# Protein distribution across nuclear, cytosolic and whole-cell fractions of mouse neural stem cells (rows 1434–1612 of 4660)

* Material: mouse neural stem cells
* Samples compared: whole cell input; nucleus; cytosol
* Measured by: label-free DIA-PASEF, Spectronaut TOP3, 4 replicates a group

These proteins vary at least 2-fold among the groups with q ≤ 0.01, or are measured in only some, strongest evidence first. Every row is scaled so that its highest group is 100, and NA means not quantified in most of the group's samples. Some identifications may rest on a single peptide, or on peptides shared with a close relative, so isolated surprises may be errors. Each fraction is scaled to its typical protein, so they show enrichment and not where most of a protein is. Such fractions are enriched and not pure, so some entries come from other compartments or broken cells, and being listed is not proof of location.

* Eri3 ERI1 exoribonuclease 3; whole cell input = 65, nucleus = 26, cytosol = 100
* Rela Transcription factor p65; whole cell input = 70, nucleus = 20, cytosol = 100
* Swi5 DNA repair protein SWI5 homolog; whole cell input = 54, nucleus = 16, cytosol = 100
* Anxa5 Annexin A5; whole cell input = 59, nucleus = 17, cytosol = 100
* Ctdp1 RNA polymerase II subunit A C-terminal domain phosphatase; whole cell input = 58, nucleus = 19, cytosol = 100
* Trafd1 TRAF-type zinc finger domain-containing protein 1; whole cell input = 78, nucleus = 20, cytosol = 100
* Fn1 Fibronectin; whole cell input = 23, nucleus = 100, cytosol = 22
* Tecr Very-long-chain enoyl-CoA reductase; whole cell input = 84, nucleus = 100, cytosol = 21
* Ppm1a Protein phosphatase 1A; whole cell input = 69, nucleus = 18, cytosol = 100
* Emc4 ER membrane protein complex subunit 4; whole cell input = 58, nucleus = 100, cytosol = 13
* Hnrnpul2 Heterogeneous nuclear ribonucleoprotein U-like protein 2; whole cell input = 27, nucleus = 100, cytosol = 20
* Trmt1l tRNA (guanine(27)-N(2))-dimethyltransferase; whole cell input = 52, nucleus = 23, cytosol = 100
* Rps17 Small ribosomal subunit protein eS17; whole cell input = 61, nucleus = 20, cytosol = 100
* Pgm2l1 Glucose 1,6-bisphosphate synthase; whole cell input = 43, nucleus = 13, cytosol = 100
* Snrnp200 U5 small nuclear ribonucleoprotein 200 kDa helicase; whole cell input = 24, nucleus = 100, cytosol = 24
* Uba1y Ubiquitin-like modifier-activating enzyme 1 Y; whole cell input = 46, nucleus = 17, cytosol = 100
* Ap1g1 AP-1 complex subunit gamma-1; whole cell input = 63, nucleus = 23, cytosol = 100
* Cfl2 Cofilin-2; whole cell input = 46, nucleus = 14, cytosol = 100
* Vkorc1l1 Vitamin K epoxide reductase complex subunit 1-like protein 1; whole cell input = 78, nucleus = 100, cytosol = 15
* Mybl2 Myb-related protein B; whole cell input = 24, nucleus = 100, cytosol = 11
* Hmbs Porphobilinogen deaminase; whole cell input = 66, nucleus = 23, cytosol = 100
* Rpl18a Large ribosomal subunit protein eL20; whole cell input = 53, nucleus = 21, cytosol = 100
* Rpl35 Large ribosomal subunit protein uL29; whole cell input = 43, nucleus = 11, cytosol = 100
* Tbl3 Transducin beta-like protein 3; whole cell input = 21, nucleus = 100, cytosol = 25
* Ckap4 Cytoskeleton-associated protein 4; whole cell input = 59, nucleus = 100, cytosol = 17
* Mest Mesoderm-specific transcript protein; whole cell input = 87, nucleus = 100, cytosol = 16
* Rbm17 Splicing factor 45; whole cell input = 34, nucleus = 100, cytosol = 22
* Gse1 Genetic suppressor element 1; whole cell input = 68, nucleus = 17, cytosol = 100
* Rnf181 E3 ubiquitin-protein ligase RNF181; whole cell input = 80, nucleus = 15, cytosol = 100
* Kansl2 KAT8 regulatory NSL complex subunit 2; whole cell input = 34, nucleus = 100, cytosol = 22
* Aldh16a1 Aldehyde dehydrogenase family 16 member A1; whole cell input = 52, nucleus = 20, cytosol = 100
* Pithd1 PITH domain-containing protein 1; whole cell input = 53, nucleus = 19, cytosol = 100
* Sp4 Transcription factor Sp4; whole cell input = 22, nucleus = 100, cytosol = 17
* Meaf6 Chromatin modification-related protein MEAF6; whole cell input = 26, nucleus = 100, cytosol = 15
* Unc119b Protein unc-119 homolog B; whole cell input = 56, nucleus = 23, cytosol = 100
* Rpl34 Large ribosomal subunit protein eL34; whole cell input = 54, nucleus = 20, cytosol = 100
* Chd2 Chromodomain-helicase-DNA-binding protein 2; whole cell input = 32, nucleus = 100, cytosol = 23
* Znf653 Zinc finger protein 653; whole cell input = 16, nucleus = 100, cytosol = NA
* Rps4x Small ribosomal subunit protein eS4; whole cell input = 61, nucleus = 20, cytosol = 100
* Zfyve19 Abscission/NoCut checkpoint regulator; whole cell input = 82, nucleus = 16, cytosol = 100
* Arl2 ADP-ribosylation factor-like protein 2; whole cell input = 50, nucleus = 17, cytosol = 100
* Ywhaz 14-3-3 protein zeta/delta; whole cell input = 54, nucleus = 20, cytosol = 100
* Sec31a Protein transport protein Sec31A; whole cell input = 69, nucleus = 22, cytosol = 100
* Brox BRO1 domain-containing protein BROX; whole cell input = 52, nucleus = 10, cytosol = 100
* Cherp Calcium homeostasis endoplasmic reticulum protein; whole cell input = 33, nucleus = 100, cytosol = 23
* Ilf2 Interleukin enhancer-binding factor 2; whole cell input = 22, nucleus = 100, cytosol = 26
* Gtf2h2 General transcription factor IIH subunit 2; whole cell input = 38, nucleus = 100, cytosol = 19
* Stk39 STE20/SPS1-related proline-alanine-rich protein kinase; whole cell input = 72, nucleus = 23, cytosol = 100
* Elp1 Elongator complex protein 1; whole cell input = 62, nucleus = 26, cytosol = 100
* Manbal Protein MANBAL; whole cell input = 51, nucleus = 100, cytosol = 15
* Faf1 FAS-associated factor 1; whole cell input = 57, nucleus = 23, cytosol = 100
* Abraxas1 BRCA1-A complex subunit Abraxas 1; whole cell input = 29, nucleus = 100, cytosol = 20
* Tcp11l1 T-complex protein 11-like protein 1; whole cell input = 65, nucleus = 21, cytosol = 100
* Trnau1ap tRNA selenocysteine 1-associated protein 1; whole cell input = 54, nucleus = 17, cytosol = 100
* Ints10 Integrator complex subunit 10; whole cell input = 33, nucleus = 100, cytosol = 21
* Dhx8 ATP-dependent RNA helicase DHX8; whole cell input = 26, nucleus = 100, cytosol = 24
* Gypc Glycophorin-C; whole cell input = 61, nucleus = 100, cytosol = 14
* Ube2t Ubiquitin-conjugating enzyme E2 T; whole cell input = 68, nucleus = 21, cytosol = 100
* Maea E3 ubiquitin-protein transferase MAEA; whole cell input = 56, nucleus = 22, cytosol = 100
* Kars1 Lysine--tRNA ligase; whole cell input = 54, nucleus = 22, cytosol = 100
* Ube2h Ubiquitin-conjugating enzyme E2 H; whole cell input = 61, nucleus = 22, cytosol = 100
* Plxnb3 Plexin-B3; whole cell input = 27, nucleus = 100, cytosol = 14
* E4f1 Transcription factor E4F1; whole cell input = 9, nucleus = 100, cytosol = NA
* Stub1 E3 ubiquitin-protein ligase CHIP; whole cell input = 51, nucleus = 20, cytosol = 100
* Recql5 ATP-dependent DNA helicase Q5; whole cell input = 44, nucleus = 22, cytosol = 100
* Pcyt2 Ethanolamine-phosphate cytidylyltransferase; whole cell input = 49, nucleus = 13, cytosol = 100
* Cdh4 Cadherin-4; whole cell input = 30, nucleus = 100, cytosol = 16
* Tax1bp3 Tax1-binding protein 3; whole cell input = 52, nucleus = 15, cytosol = 100
* Bhlhe22 Class E basic helix-loop-helix protein 22; whole cell input = 22, nucleus = 100, cytosol = 9
* Egln1 Egl nine homolog 1; whole cell input = 66, nucleus = 23, cytosol = 100
* Amdhd2 N-acetylglucosamine-6-phosphate deacetylase; whole cell input = 42, nucleus = 16, cytosol = 100
* Gins2 DNA replication complex GINS protein PSF2; whole cell input = 49, nucleus = 20, cytosol = 100
* Emc3 ER membrane protein complex subunit 3; whole cell input = 66, nucleus = 100, cytosol = 16
* Tgif2 Homeobox protein TGIF2; whole cell input = 53, nucleus = 100, cytosol = 19
* Tmem43 Transmembrane protein 43; whole cell input = 100, nucleus = 46, cytosol = 17
* Rai14 Ankycorbin; whole cell input = 34, nucleus = 100, cytosol = 21
* Dcaf5 DDB1- and CUL4-associated factor 5; whole cell input = 51, nucleus = 25, cytosol = 100
* Bard1 BRCA1-associated RING domain protein 1; whole cell input = 25, nucleus = 100, cytosol = 12
* Rpl15 Large ribosomal subunit protein eL15; whole cell input = 51, nucleus = 23, cytosol = 100
* Gpx1 Glutathione peroxidase 1; whole cell input = 57, nucleus = 14, cytosol = 100
* Pbdc1 Protein PBDC1; whole cell input = 62, nucleus = 21, cytosol = 100
* Zzz3 ZZ-type zinc finger-containing protein 3; whole cell input = 22, nucleus = 100, cytosol = 21
* Prpf19 Pre-mRNA-processing factor 19; whole cell input = 27, nucleus = 100, cytosol = 25
* Lamb1 Laminin subunit beta-1; whole cell input = 38, nucleus = 100, cytosol = 22
* Kcmf1 E3 ubiquitin-protein ligase KCMF1; whole cell input = 58, nucleus = 18, cytosol = 100
* Pkp4 Plakophilin-4; whole cell input = 43, nucleus = 100, cytosol = 17
* Wdr26 WD repeat-containing protein 26; whole cell input = 55, nucleus = 25, cytosol = 100
* Tsr1 Pre-rRNA-processing protein TSR1 homolog; whole cell input = 50, nucleus = 22, cytosol = 100
* Wdr47 WD repeat-containing protein 47; whole cell input = 64, nucleus = 24, cytosol = 100
* Sephs1 Selenide, water dikinase 1; whole cell input = 53, nucleus = 26, cytosol = 100
* Ipo13 Importin-13; whole cell input = 62, nucleus = 17, cytosol = 100
* Stam Signal transducing adapter molecule 1; whole cell input = 81, nucleus = 25, cytosol = 100
* Klhl7 Kelch-like protein 7; whole cell input = 21, nucleus = 100, cytosol = 28
* Znf496 Zinc finger protein 496; whole cell input = 26, nucleus = 100, cytosol = 17
* Tssc4 U5 small nuclear ribonucleoprotein TSSC4; whole cell input = 52, nucleus = 20, cytosol = 100
* Q8C5K5 Uncharacterized protein CXorf38 homolog; whole cell input = 49, nucleus = 12, cytosol = 100
* Eif4h Eukaryotic translation initiation factor 4H; whole cell input = 57, nucleus = 14, cytosol = 100
* Hexim1 Protein HEXIM1; whole cell input = 60, nucleus = 21, cytosol = 100
* Specc1 Cytospin-B; whole cell input = 50, nucleus = 100, cytosol = 18
* Ddx5 Probable ATP-dependent RNA helicase DDX5; whole cell input = 33, nucleus = 100, cytosol = 25
* Etv6 Transcription factor ETV6; whole cell input = 40, nucleus = 100, cytosol = 20
* Med24 Mediator of RNA polymerase II transcription subunit 24; whole cell input = 39, nucleus = 100, cytosol = 24
* Anln Anillin; whole cell input = 38, nucleus = 100, cytosol = 22
* Hnrnpa2b1 Heterogeneous nuclear ribonucleoproteins A2/B1; whole cell input = 25, nucleus = 100, cytosol = 20
* Banf1 Barrier-to-autointegration factor; whole cell input = 13, nucleus = 100, cytosol = 18
* Eef1akmt1 EEF1A lysine methyltransferase 1; whole cell input = 60, nucleus = 14, cytosol = 100
* Unk RING finger protein unkempt homolog; whole cell input = 65, nucleus = 19, cytosol = 100
* U2af2 Splicing factor U2AF 65 kDa subunit; whole cell input = 30, nucleus = 100, cytosol = 22
* Wtap Pre-mRNA-splicing regulator WTAP; whole cell input = 24, nucleus = 100, cytosol = 18
* Vac14 Protein VAC14 homolog; whole cell input = 71, nucleus = 20, cytosol = 100
* Rasip1 Ras-interacting protein 1; whole cell input = 42, nucleus = 100, cytosol = 18
* U2surp U2 snRNP-associated SURP motif-containing protein; whole cell input = 32, nucleus = 100, cytosol = 23
* Dpysl5 Dihydropyrimidinase-related protein 5; whole cell input = 75, nucleus = 22, cytosol = 100
* Eif4a3 Eukaryotic initiation factor 4A-III; whole cell input = 23, nucleus = 100, cytosol = 22
* Ube2f NEDD8-conjugating enzyme UBE2F; whole cell input = 52, nucleus = 11, cytosol = 100
* Lonp2 Lon protease homolog 2, peroxisomal; whole cell input = 50, nucleus = 100, cytosol = 19
* Arcn1 Coatomer subunit delta; whole cell input = 72, nucleus = 25, cytosol = 100
* Lgals1 Galectin-1; whole cell input = 52, nucleus = 14, cytosol = 100
* Fcsk L-fucose kinase; whole cell input = 46, nucleus = 15, cytosol = 100
* Rps3a Small ribosomal subunit protein eS1; whole cell input = 56, nucleus = 22, cytosol = 100
* Alyref THO complex subunit 4; whole cell input = 25, nucleus = 100, cytosol = 21
* Dnaja2 DnaJ homolog subfamily A member 2; whole cell input = 63, nucleus = 24, cytosol = 100
* Gpx8 Probable glutathione peroxidase 8; whole cell input = 78, nucleus = 100, cytosol = 19
* Hnrnpa1 Heterogeneous nuclear ribonucleoprotein A1; whole cell input = 27, nucleus = 100, cytosol = 22
* Nufip2 FMR1-interacting protein NUFIP2; whole cell input = 60, nucleus = 21, cytosol = 100
* Pde1b Dual specificity calcium/calmodulin-dependent 3',5'-cyclic nucleotide phosphodiesterase 1B; whole cell input = 68, nucleus = 17, cytosol = 100
* Mcph1 Microcephalin; whole cell input = 18, nucleus = 100, cytosol = 14
* Mmgt1 ER membrane protein complex subunit 5; whole cell input = 71, nucleus = 100, cytosol = 17
* Gtf2h1 General transcription factor IIH subunit 1; whole cell input = 32, nucleus = 100, cytosol = 22
* Gipc1 PDZ domain-containing protein GIPC1; whole cell input = 65, nucleus = 25, cytosol = 100
* Stim1 Stromal interaction molecule 1; whole cell input = 55, nucleus = 100, cytosol = 20
* Sfmbt1 Scm-like with four MBT domains protein 1; whole cell input = 30, nucleus = 100, cytosol = 18
* Grb2 Growth factor receptor-bound protein 2; whole cell input = 52, nucleus = 22, cytosol = 100
* Telo2 Telomere length regulation protein TEL2 homolog; whole cell input = 68, nucleus = 23, cytosol = 100
* Tfpt TCF3 fusion partner homolog; whole cell input = 21, nucleus = 100, cytosol = 22
* Trappc4 Trafficking protein particle complex subunit 4; whole cell input = 64, nucleus = 23, cytosol = 100
* Tfcp2 Alpha-globin transcription factor CP2; whole cell input = 31, nucleus = 100, cytosol = 19
* Atp6v1e1 V-type proton ATPase subunit E 1; whole cell input = 60, nucleus = 22, cytosol = 100
* Flna Filamin-A; whole cell input = 53, nucleus = 24, cytosol = 100
* Gstm1 Glutathione S-transferase Mu 1; whole cell input = 66, nucleus = 11, cytosol = 100
* Togaram1 TOG array regulator of axonemal microtubules protein 1; whole cell input = 47, nucleus = 10, cytosol = 100
* Asl Argininosuccinate lyase; whole cell input = 55, nucleus = 20, cytosol = 100
* Ddx39b Spliceosome RNA helicase Ddx39b; whole cell input = 23, nucleus = 100, cytosol = 23
* Dcaf8 DDB1- and CUL4-associated factor 8; whole cell input = 64, nucleus = 23, cytosol = 100
* Eif3e Eukaryotic translation initiation factor 3 subunit E; whole cell input = 62, nucleus = 24, cytosol = 100
* Actr2 Actin-related protein 2; whole cell input = 53, nucleus = 25, cytosol = 100
* Tmem237 Transmembrane protein 237; whole cell input = 28, nucleus = 100, cytosol = 17
* Dcun1d1 DCN1-like protein 1; whole cell input = 53, nucleus = 25, cytosol = 100
* Q80X32 UPF0461 protein C5orf24 homolog; whole cell input = 11, nucleus = 100, cytosol = 14
* Papola Poly(A) polymerase alpha; whole cell input = 76, nucleus = 26, cytosol = 100
* Znf740 Zinc finger protein 740; whole cell input = 18, nucleus = 100, cytosol = 12
* As3mt Arsenite methyltransferase; whole cell input = 56, nucleus = 16, cytosol = 100
* Guk1 Guanylate kinase; whole cell input = 59, nucleus = 17, cytosol = 100
* Sall2 Sal-like protein 2; whole cell input = 44, nucleus = 100, cytosol = 23
* Rpl6 Large ribosomal subunit protein eL6; whole cell input = 51, nucleus = 21, cytosol = 100
* Sec11a Signal peptidase complex catalytic subunit SEC11A; whole cell input = 96, nucleus = 100, cytosol = 19
* Dhx32 Putative pre-mRNA-splicing factor ATP-dependent RNA helicase DHX32; whole cell input = 55, nucleus = 15, cytosol = 100
* Bod1l Biorientation of chromosomes in cell division protein 1-like 1; whole cell input = 29, nucleus = 100, cytosol = 26
* Eif3h Eukaryotic translation initiation factor 3 subunit H; whole cell input = 58, nucleus = 22, cytosol = 100
* Pik3ca Phosphatidylinositol 4,5-bisphosphate 3-kinase catalytic subunit alpha isoform; whole cell input = 72, nucleus = 20, cytosol = 100
* Nup50 Nuclear pore complex protein Nup50; whole cell input = 38, nucleus = 100, cytosol = 21
* Shcbp1 SHC SH2 domain-binding protein 1; whole cell input = 72, nucleus = 23, cytosol = 100
* Zfand1 AN1-type zinc finger protein 1; whole cell input = 58, nucleus = 21, cytosol = 100
* Fntb Protein farnesyltransferase subunit beta; whole cell input = 50, nucleus = 13, cytosol = 100
* Fbxo3 F-box only protein 3; whole cell input = 53, nucleus = 15, cytosol = 100
* Sf3b1 Splicing factor 3B subunit 1; whole cell input = 27, nucleus = 100, cytosol = 25
* Pals1 Protein PALS1; whole cell input = 27, nucleus = 100, cytosol = 21
* Ccdc134 Coiled-coil domain-containing protein 134; whole cell input = 57, nucleus = 100, cytosol = 22
* Zbtb7a Zinc finger and BTB domain-containing protein 7A; whole cell input = 35, nucleus = 100, cytosol = 15
* Rps6 Small ribosomal subunit protein eS6; whole cell input = 51, nucleus = 22, cytosol = 100
* Lactb Serine beta-lactamase-like protein LACTB, mitochondrial; whole cell input = 18, nucleus = 100, cytosol = 19
* Mical1 [F-actin]-monooxygenase MICAL1; whole cell input = 73, nucleus = 20, cytosol = 100
* Snrpd2 Small nuclear ribonucleoprotein Sm D2; whole cell input = 22, nucleus = 100, cytosol = 26
* Stab1 Stabilin-1; whole cell input = 43, nucleus = 100, cytosol = 15
* Gripap1 GRIP1-associated protein 1; whole cell input = 61, nucleus = 21, cytosol = 100
* Rnf126 E3 ubiquitin-protein ligase RNF126; whole cell input = 77, nucleus = 21, cytosol = 100
* Znf22 Zinc finger protein 22; whole cell input = 36, nucleus = 100, cytosol = 21
* Setx Probable helicase senataxin; whole cell input = 50, nucleus = 9, cytosol = 100
* Flnb Filamin-B; whole cell input = 54, nucleus = 24, cytosol = 100